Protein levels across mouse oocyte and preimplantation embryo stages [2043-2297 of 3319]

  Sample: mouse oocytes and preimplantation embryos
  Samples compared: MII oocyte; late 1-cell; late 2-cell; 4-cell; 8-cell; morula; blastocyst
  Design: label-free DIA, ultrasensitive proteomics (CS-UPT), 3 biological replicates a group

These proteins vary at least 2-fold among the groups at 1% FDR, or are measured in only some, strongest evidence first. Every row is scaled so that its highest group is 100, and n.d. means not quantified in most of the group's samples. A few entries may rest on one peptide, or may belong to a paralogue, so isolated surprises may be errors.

gene name	description	MII oocyte	late 1-cell	late 2-cell	4-cell	8-cell	morula	blastocyst
Sqstm1	Sequestosome-1	39	40	43	35	29	31	100
Rnmt	mRNA cap guanine-N(7) methyltransferase	54	50	48	49	58	70	100
Nsmce3	Non-structural maintenance of chromosomes element 3 homolog	75	92	44	48	61	95	100
Spout1	28S rRNA (uridine-N(3))-methyltransferase	n.d.	n.d.	14	28	42	39	100
Kif20b	Kinesin-like protein KIF20B	100	49	37	40	47	54	54
Dda1	DET1- and DDB1-associated protein 1	94	64	47	25	32	52	100
Nmes1	Normal mucosa of esophagus-specific gene 1 protein	n.d.	26	11	n.d.	11	n.d.	100
Cdc37l1	Hsp90 co-chaperone Cdc37-like 1	100	79	90	75	59	48	40
Hnrnpul1	Heterogeneous nuclear ribonucleoprotein U-like protein 1	23	n.d.	n.d.	28	31	38	100
Cstf2t	Cleavage stimulation factor subunit 2 tau variant	38	33	80	100	84	55	96
Nxn	Nucleoredoxin	100	90	95	92	86	69	35
Myo1c	Unconventional myosin-Ic	42	40	43	40	48	43	100
Las1l	Ribosomal biogenesis protein LAS1L	34	42	44	41	53	80	100
Nek1	Serine/threonine-protein kinase Nek1	86	100	77	65	54	57	15
Mlf2	Myeloid leukemia factor 2	38	49	58	52	80	100	71
Get3	ATPase GET3	93	82	91	100	81	87	38
Aida	Axin interactor, dorsalization-associated protein	100	92	86	86	96	81	40
Mtmr7	Phosphatidylinositol-3-phosphate phosphatase MTMR7	93	100	97	100	94	70	45
Rapgef5	Rap guanine nucleotide exchange factor 5	100	79	45	42	24	n.d.	n.d.
Wdr43	WD repeat-containing protein 43	71	34	31	39	70	80	100
Emg1	Ribosomal RNA small subunit methyltransferase NEP1	n.d.	n.d.	11	14	38	48	100
Gtf2h2	General transcription factor IIH subunit 2	23	n.d.	n.d.	n.d.	n.d.	39	100
Dhrs7b	Dehydrogenase/reductase SDR family member 7B	34	37	38	40	44	68	100
Dync1i2	Cytoplasmic dynein 1 intermediate chain 2	87	88	100	95	66	73	40
Vps26b	Vacuolar protein sorting-associated protein 26B	n.d.	n.d.	n.d.	n.d.	n.d.	12	100
Tanc1	Protein TANC1	82	85	100	79	50	36	62
Lrch4	Leucine-rich repeat and calponin homology domain-containing protein 4	77	99	100	80	61	46	38
Rab7a	Ras-related protein Rab-7a	78	69	95	100	64	51	38
Zfand2a	AN1-type zinc finger protein 2A	34	22	48	100	60	95	23
Wdr47	WD repeat-containing protein 47	72	100	99	98	80	70	41
Usp4	Ubiquitin carboxyl-terminal hydrolase 4	100	82	68	53	52	44	48
Hnrnph2	Heterogeneous nuclear ribonucleoprotein H2	19	20	25	38	33	43	100
Mrpl33	Large ribosomal subunit protein bL33m	23	27	27	24	28	62	100
Psmd5	26S proteasome non-ATPase regulatory subunit 5	82	72	84	100	87	89	39
Acaa1a	3-ketoacyl-CoA thiolase A, peroxisomal	75	89	100	88	77	89	42
Gcat	2-amino-3-ketobutyrate coenzyme A ligase, mitochondrial	92	100	98	94	91	84	45
Bdh1	D-beta-hydroxybutyrate dehydrogenase, mitochondrial	31	38	42	45	45	56	100
Dnajc15	DnaJ homolog subfamily C member 15	41	39	40	33	66	96	100
Golga5	Golgin subfamily A member 5	74	81	100	87	68	67	46
Hyi	Putative hydroxypyruvate isomerase	89	94	100	90	94	79	33
Nup155	Nuclear pore complex protein Nup155	35	38	35	41	55	56	100
Mrpl40	Large ribosomal subunit protein mL40	23	41	43	35	39	61	100
Pcnt	Pericentrin	59	50	41	50	80	93	100
Reep1	Receptor expression-enhancing protein 1	n.d.	n.d.	n.d.	n.d.	22	32	100
Trim36	E3 ubiquitin-protein ligase Trim36	76	95	90	100	74	76	39
Thoc5	THO complex subunit 5 homolog	n.d.	n.d.	42	34	46	51	100
Arhgef18	Rho guanine nucleotide exchange factor 18	42	64	50	42	28	35	100
Ahsa1	Activator of 90 kDa heat shock protein ATPase homolog 1	99	86	100	98	74	78	45
Mettl13	eEF1A lysine and N-terminal methyltransferase	21	23	21	29	46	72	100
Rab1a	Ras-related protein Rab-1A	77	81	92	100	86	88	48
Znrf2	E3 ubiquitin-protein ligase ZNRF2	13	27	25	26	23	44	100
Kdsr	3-ketodihydrosphingosine reductase	100	78	53	43	40	36	71
Pi4k2a	Phosphatidylinositol 4-kinase type 2-alpha	90	83	93	100	96	69	44
Dnaja1	DnaJ homolog subfamily A member 1	50	47	51	51	63	93	100
Anapc4	Anaphase-promoting complex subunit 4	48	42	20	22	34	26	100
Bzw2	eIF5-mimic protein 1	n.d.	n.d.	13	35	70	85	100
Capn7	Calpain-7	93	85	91	100	91	80	34
Psmd12	26S proteasome non-ATPase regulatory subunit 12	44	38	40	41	57	63	100
Mrps18b	Small ribosomal subunit protein mS40	32	26	29	35	66	63	100
Hdlbp	Vigilin	63	53	51	50	46	52	100
Stard5	StAR-related lipid transfer protein 5	46	100	86	89	77	53	24
Ccdc47	PAT complex subunit CCDC47	65	66	57	52	39	39	100
Cdc23	Cell division cycle protein 23 homolog	21	26	15	n.d.	51	n.d.	100
Mrps31	Small ribosomal subunit protein mS31	36	30	n.d.	n.d.	43	55	100
Prc1	Protein regulator of cytokinesis 1	100	56	44	41	60	64	51
Dnaaf5	Dynein axonemal assembly factor 5	80	91	90	100	82	76	42
Cryl1	Lambda-crystallin homolog	87	93	96	100	92	94	41
Mrpl48	Large ribosomal subunit protein mL48	11	n.d.	n.d.	n.d.	41	n.d.	100
Ddx42	ATP-dependent RNA helicase DDX42	52	44	45	45	48	61	100
Rexo4	RNA exonuclease 4	n.d.	n.d.	11	23	50	52	100
Psme3ip1	PSME3-interacting protein	100	87	85	67	42	45	55
Rab4b	Ras-related protein Rab-4B	91	83	91	100	92	100	40
Kpna2	Importin subunit alpha-1	65	69	86	88	92	100	46
Isyna1	Inositol-3-phosphate synthase 1	45	53	54	59	59	99	100
Dctn2	Dynactin subunit 2	97	93	100	92	73	75	45
Cbfb	Core-binding factor subunit beta	27	25	43	45	41	48	100
Prkacb	cAMP-dependent protein kinase catalytic subunit beta	35	n.d.	17	n.d.	61	n.d.	100
Mvp	Major vault protein	83	79	91	94	90	100	43
Sirt1	NAD-dependent protein deacetylase sirtuin-1	42	40	63	90	81	90	100
Abhd5	1-acylglycerol-3-phosphate O-acyltransferase ABHD5	86	92	82	53	37	55	100
Camsap3	Calmodulin-regulated spectrin-associated protein 3	95	100	99	88	63	46	46
Mrpl47	Large ribosomal subunit protein uL29m	26	31	25	26	45	28	100
Nol12	Nucleolar protein 12	n.d.	n.d.	35	40	56	80	100
Cops4	COP9 signalosome complex subunit 4	89	79	94	100	97	94	45
Phf23	PHD finger protein 23	45	62	38	29	38	41	100
Phpt1	14 kDa phosphohistidine phosphatase	88	85	100	81	73	80	38
Sorbs1	Sorbin and SH3 domain-containing protein 1	84	100	77	67	48	44	48
Tsr2	Pre-rRNA-processing protein TSR2 homolog	40	31	37	59	81	100	96
Isca1	Iron-sulfur cluster assembly 1 homolog, mitochondrial	100	99	99	100	65	74	38
Hdac10	Polyamine deacetylase HDAC10	72	85	83	100	63	52	20
Anxa4	Annexin A4	31	40	41	41	39	51	100
Trim71	E3 ubiquitin-protein ligase TRIM71	17	24	n.d.	n.d.	21	53	100
Plekha3	Pleckstrin homology domain-containing family A member 3	95	100	91	72	65	42	36
Glud1	Glutamate dehydrogenase 1, mitochondrial	49	54	60	61	64	70	100
Lpgat1	Acyl-CoA:lysophosphatidylglycerol acyltransferase 1	97	100	64	61	25	36	90
Ninj1	Ninjurin-1	56	100	83	65	47	42	19
Rasa2	Ras GTPase-activating protein 2	72	81	100	89	81	64	40
Blvrb	Flavin reductase (NADPH)	26	16	35	23	41	23	100
Dyrk1a	Dual specificity tyrosine-phosphorylation-regulated kinase 1A	14	n.d.	33	n.d.	86	n.d.	100
Gtse1	G2 and S phase-expressed protein 1	92	100	89	67	46	49	50
Atp6v0a2	V-type proton ATPase 116 kDa subunit a 2	95	90	100	99	79	59	38
Avl9	Late secretory pathway protein AVL9 homolog	81	90	86	91	95	100	38
Prdx5	Peroxiredoxin-5, mitochondrial	65	86	91	100	88	91	42
Thoc2	THO complex subunit 2	49	46	31	37	53	59	100
Tbrg4	FAST kinase domain-containing protein 4	41	40	47	41	43	51	100
Prrc1	Protein PRRC1	76	n.d.	n.d.	29	37	20	100
Smarcad1	SWI/SNF-related matrix-associated actin-dependent regulator of chromatin subfamily A containing DEAD/H box 1	41	51	38	36	42	60	100
Mrps2	Small ribosomal subunit protein uS2m	28	40	37	42	47	51	100
Limk2	LIM domain kinase 2	95	100	90	98	75	66	42
Akt1s1	Proline-rich AKT1 substrate 1	32	44	51	49	62	93	100
Znf622	Cytoplasmic 60S subunit biogenesis factor ZNF622	n.d.	n.d.	40	84	100	95	84
Cenpe	Centromere-associated protein E	100	92	99	85	86	82	45
Lrp6	Low-density lipoprotein receptor-related protein 6	100	98	n.d.	n.d.	11	62	64
Acbd5	Acyl-CoA-binding domain-containing protein 5	84	94	100	98	84	91	45
Tm9sf2	Transmembrane 9 superfamily member 2	92	69	93	100	77	57	37
Bach1	Transcription regulator protein BACH1	n.d.	n.d.	n.d.	25	25	33	100
Pds5b	Sister chromatid cohesion protein PDS5 homolog B	33	37	30	42	53	47	100
Cmtr2	Cap-specific mRNA (nucleoside-2'-O-)-methyltransferase 2	82	84	93	100	77	68	40
Lpp	Lipoma-preferred partner homolog	47	64	37	45	26	36	100
Nanos2	Nanos homolog 2	92	100	97	72	56	73	38
Hpcal1	Hippocalcin-like protein 1	100	86	92	98	84	77	33
Pard6b	Partitioning defective 6 homolog beta	48	38	21	n.d.	19	47	100
Gpx6	Glutathione peroxidase 6	100	45	31	n.d.	n.d.	n.d.	n.d.
Cfap97	Cilia- and flagella-associated protein 97	55	100	58	45	37	27	26
Rrm1	Ribonucleoside-diphosphate reductase large subunit	50	43	48	57	62	60	100
Lsg1	Large subunit GTPase 1 homolog	29	37	47	47	50	63	100
Hook2	Protein Hook homolog 2	31	49	35	25	19	25	100
Ero1b	ERO1-like protein beta	100	77	38	32	20	27	13
Hsf2bp	Heat shock factor 2-binding protein	100	82	68	65	56	47	17
Fubp1	Far upstream element-binding protein 1	52	43	50	51	46	66	100
Ahsa2	Activator of 90 kDa heat shock protein ATPase homolog 2	100	96	75	65	40	42	41
Sgo2a	Shugoshin 2A	100	55	37	32	45	46	91
Wdr13	WD repeat-containing protein 13	84	95	100	96	88	90	44
Ndel1	Nuclear distribution protein nudE-like 1	100	84	73	52	45	29	29
Adh5	Alcohol dehydrogenase class-3	79	84	98	100	81	85	40
Brd1	Bromodomain-containing protein 1	47	n.d.	13	n.d.	22	32	100
Ggact	Gamma-glutamylaminecyclotransferase	71	100	84	79	80	49	29
Polr1e	DNA-directed RNA polymerase I subunit RPA49	n.d.	n.d.	17	43	62	62	100
Ranbp3	Ran-binding protein 3	48	44	49	49	55	59	100
Atp6v0a4	V-type proton ATPase 116 kDa subunit a 4	33	38	32	26	51	91	100
Scamp5	Secretory carrier-associated membrane protein 5	100	81	72	50	67	34	27
Pgrmc2	Membrane-associated progesterone receptor component 2	75	86	100	100	66	57	46
Rela	Transcription factor p65	89	100	95	98	74	72	44
Stx6	Syntaxin-6	79	66	91	100	61	62	35
Ccdc124	Coiled-coil domain-containing protein 124	41	42	43	56	66	99	100
Morf4l1	Mortality factor 4-like protein 1	56	37	34	21	30	44	100
Psmd14	26S proteasome non-ATPase regulatory subunit 14	51	54	48	55	71	78	100
Tnfaip8	Tumor necrosis factor alpha-induced protein 8	94	88	100	91	78	67	35
Supt7l	STAGA complex 65 subunit gamma	n.d.	n.d.	n.d.	n.d.	16	53	100
Taco1	Translational activator of cytochrome c oxidase 1	23	23	28	21	25	24	100
Dnajc9	DnaJ homolog subfamily C member 9	90	100	80	85	63	67	45
Renbp	N-acylglucosamine 2-epimerase	n.d.	n.d.	42	13	29	70	100
Yju2	Splicing factor YJU2	19	n.d.	44	44	69	27	100
Frmd8	FERM domain-containing protein 8	90	100	63	49	40	47	89
Sirt5	NAD-dependent protein deacylase sirtuin-5, mitochondrial	91	91	94	100	88	81	45
Acadvl	Very long-chain specific acyl-CoA dehydrogenase, mitochondrial	81	82	57	58	43	43	100
Dnaja2	DnaJ homolog subfamily A member 2	94	88	100	99	93	99	49
Ecsit	Evolutionarily conserved signaling intermediate in Toll pathway, mitochondrial	81	81	91	100	72	83	32
H2ax	Histone H2AX	17	37	55	52	66	73	100
Acacb	Acetyl-CoA carboxylase 2	87	100	73	58	51	49	38
Nherf1	Na(+)/H(+) exchange regulatory cofactor NHE-RF1	60	51	64	58	44	51	100
Eif2ak4	eIF-2-alpha kinase GCN2	100	99	98	95	94	74	42
Hells	Lymphocyte-specific helicase	74	63	34	30	31	47	100
Stag2	Cohesin subunit SA-2	49	30	28	29	90	100	98
Spdl1	Protein Spindly	100	69	58	53	53	45	52
Poglut1	Protein O-glucosyltransferase 1	30	19	n.d.	n.d.	n.d.	22	100
Btbd9	BTB/POZ domain-containing protein 9	71	100	n.d.	n.d.	n.d.	n.d.	19
Pkn1	Serine/threonine-protein kinase N1	16	29	13	17	n.d.	n.d.	100
Kntc1	Kinetochore-associated protein 1	100	75	90	84	85	66	35
Mcrs1	Microspherule protein 1	63	69	31	41	57	73	100
Tpi1	Triosephosphate isomerase	82	80	97	100	87	87	45
Fam136a	Protein FAM136A	37	33	32	37	31	33	100
Nom1	Nucleolar MIF4G domain-containing protein 1	18	n.d.	36	52	80	82	100
Tubb4b	Tubulin beta-4B chain	75	81	94	93	81	100	45
Ints12	Integrator complex subunit 12	42	n.d.	14	n.d.	32	50	100
Sumf2	Inactive C-alpha-formylglycine-generating enzyme 2	100	70	21	22	n.d.	n.d.	75
Mtdh	Protein LYRIC	75	70	58	55	36	49	100
Impa2	Inositol monophosphatase 2	34	49	45	69	65	53	100
Mgat4b	Alpha-1,3-mannosyl-glycoprotein 4-beta-N-acetylglucosaminyltransferase B	65	91	87	82	46	100	14
Dnajc8	DnaJ homolog subfamily C member 8	50	47	53	45	46	61	100
Gpatch4	G patch domain-containing protein 4	n.d.	n.d.	n.d.	n.d.	27	53	100
Synj2bp	Synaptojanin-2-binding protein	95	85	94	100	82	64	40
Pigk	GPI-anchor transamidase	100	86	94	79	73	44	42
Cds1	Phosphatidate cytidylyltransferase 1	99	91	82	100	60	30	18
Pafah1b1	Platelet-activating factor acetylhydrolase IB subunit beta	91	76	88	100	90	92	47
Tmsb10	Thymosin beta-10	100	66	75	75	49	60	26
Hook3	Protein Hook homolog 3	82	100	95	90	71	79	42
Smndc1	Survival of motor neuron-related-splicing factor 30	47	37	38	40	56	66	100
Mrpl42	Large ribosomal subunit protein mL42	17	n.d.	n.d.	n.d.	45	40	100
Ca1	Carbonic anhydrase 1	100	18	n.d.	n.d.	n.d.	n.d.	41
Ctdp1	RNA polymerase II subunit A C-terminal domain phosphatase	34	38	48	53	54	69	100
Trmt6	tRNA (adenine(58)-N(1))-methyltransferase non-catalytic subunit TRM6	15	n.d.	n.d.	n.d.	16	49	100
Ttk	Dual specificity protein kinase TTK	87	100	94	81	64	57	42
Bmp2k	BMP-2-inducible protein kinase	66	86	100	97	76	58	37
Rab27a	Ras-related protein Rab-27A	100	93	91	92	69	50	30
Cmpk2	UMP-CMP kinase 2, mitochondrial	81	87	92	100	93	90	44
Aldh16a1	Aldehyde dehydrogenase family 16 member A1	91	89	97	99	100	89	44
Xpo1	Exportin-1	49	40	51	63	86	90	100
Smarcc2	SWI/SNF complex subunit SMARCC2	100	48	n.d.	n.d.	20	n.d.	24
Kpna3	Importin subunit alpha-4	45	70	97	100	87	96	48
Mark3	MAP/microtubule affinity-regulating kinase 3	n.d.	n.d.	n.d.	n.d.	23	n.d.	100
Cul4b	Cullin-4B	100	88	89	87	90	73	42
Cyb5r3	NADH-cytochrome b5 reductase 3	90	85	94	100	80	69	43
Slc16a10	Monocarboxylate transporter 10	63	78	100	50	n.d.	17	39
Psmc3	26S proteasome regulatory subunit 6A	53	55	50	47	56	61	100
Ddx41	Probable ATP-dependent RNA helicase DDX41	33	31	31	27	42	42	100
Skt	Sickle tail protein	48	47	53	51	28	47	100
Pan3	PAN2-PAN3 deadenylation complex subunit Pan3	70	87	100	86	77	63	42
Csk	Tyrosine-protein kinase CSK	32	43	43	45	44	52	100
Ddx51	ATP-dependent RNA helicase DDX51	35	15	28	35	55	81	100
Stau2	Double-stranded RNA-binding protein Staufen homolog 2	100	33	14	n.d.	n.d.	45	47
Slc25a22	Mitochondrial glutamate carrier 1	41	47	52	53	64	76	100
Vbp1	Prefoldin subunit 3	85	97	89	100	84	81	41
Pus1	Pseudouridylate synthase 1 homolog	n.d.	n.d.	19	24	33	30	100
Emc4	ER membrane protein complex subunit 4	12	21	39	21	27	39	100
Slain2	SLAIN motif-containing protein 2	53	100	78	77	48	45	40
Vasp	Vasodilator-stimulated phosphoprotein	27	49	67	36	29	26	100
Mrpl24	Large ribosomal subunit protein uL24m	29	44	34	42	42	43	100
Naxe	NAD(P)H-hydrate epimerase	75	79	100	91	76	87	38
Coq4	Ubiquinone biosynthesis protein COQ4 homolog, mitochondrial	24	n.d.	n.d.	28	31	58	100
Prickle1	Prickle-like protein 1	40	100	24	25	n.d.	n.d.	n.d.
Atg101	Autophagy-related protein 101	40	27	36	46	75	58	100
Palld	Palladin	100	95	72	48	60	22	33
Smap	Small acidic protein	20	n.d.	25	34	n.d.	16	100
Mad2l1	Mitotic spindle assembly checkpoint protein MAD2A	100	97	64	78	61	71	42
Cgn	Cingulin	96	100	99	90	63	55	48
Eif2b5	Translation initiation factor eIF2B subunit epsilon	53	49	48	56	67	82	100
Phex	Phosphate-regulating neutral endopeptidase PHEX	19	21	29	35	19	100	18
Tasor2	Protein TASOR 2	100	30	n.d.	29	n.d.	26	61
Paxip1	PAX-interacting protein 1	57	40	30	23	18	n.d.	100
Pik3cd	Phosphatidylinositol 4,5-bisphosphate 3-kinase catalytic subunit delta isoform	91	73	94	88	100	85	43
Pgm1	Phosphoglucomutase-1	82	81	95	100	94	82	47
Nexn	Nexilin	100	95	96	98	80	74	44
Unc50	Protein unc-50 homolog	70	100	94	62	42	n.d.	22
Mib1	E3 ubiquitin-protein ligase MIB1	95	100	89	96	76	100	35
Taf10	Transcription initiation factor TFIID subunit 10	13	20	50	42	n.d.	39	100
Creg1	Protein CREG1	24	n.d.	n.d.	n.d.	n.d.	n.d.	100
Gtf3c1	General transcription factor 3C polypeptide 1	n.d.	36	n.d.	24	76	77	100
Clic4	Chloride intracellular channel protein 4	76	67	64	61	39	60	100
Isg20l2	Interferon-stimulated 20 kDa exonuclease-like 2	n.d.	n.d.	n.d.	n.d.	22	51	100
Impact	Protein IMPACT	n.d.	n.d.	n.d.	n.d.	15	61	100
Dtl	Denticleless protein homolog	100	64	44	40	64	69	50
Rap1b	Ras-related protein Rap-1b	67	75	100	99	68	57	35
D8Ertd738e	Leydig cell tumor 10 kDa protein homolog	n.d.	n.d.	n.d.	16	43	51	100
Tmem72	Transmembrane protein 72	83	74	100	76	52	28	n.d.
Uevld	Ubiquitin-conjugating enzyme E2 variant 3	n.d.	40	27	23	38	31	100
Mrpl43	Large ribosomal subunit protein mL43	39	36	42	40	42	64	100
Msra	Mitochondrial peptide methionine sulfoxide reductase	94	89	93	100	89	74	46
Ppp1cb	Serine/threonine-protein phosphatase PP1-beta catalytic subunit	42	42	47	58	63	70	100
Gsta1	Glutathione S-transferase A1	75	80	80	100	89	86	46
Acads	Short-chain specific acyl-CoA dehydrogenase, mitochondrial	50	49	45	48	60	66	100
Tlk2	Serine/threonine-protein kinase tousled-like 2	15	17	n.d.	n.d.	n.d.	n.d.	100
Dag1	Dystroglycan 1	26	23	29	32	n.d.	21	100
Crabp2	Cellular retinoic acid-binding protein 2	74	83	100	94	100	66	45
P4ha2	Prolyl 4-hydroxylase subunit alpha-2	n.d.	n.d.	n.d.	n.d.	15	18	100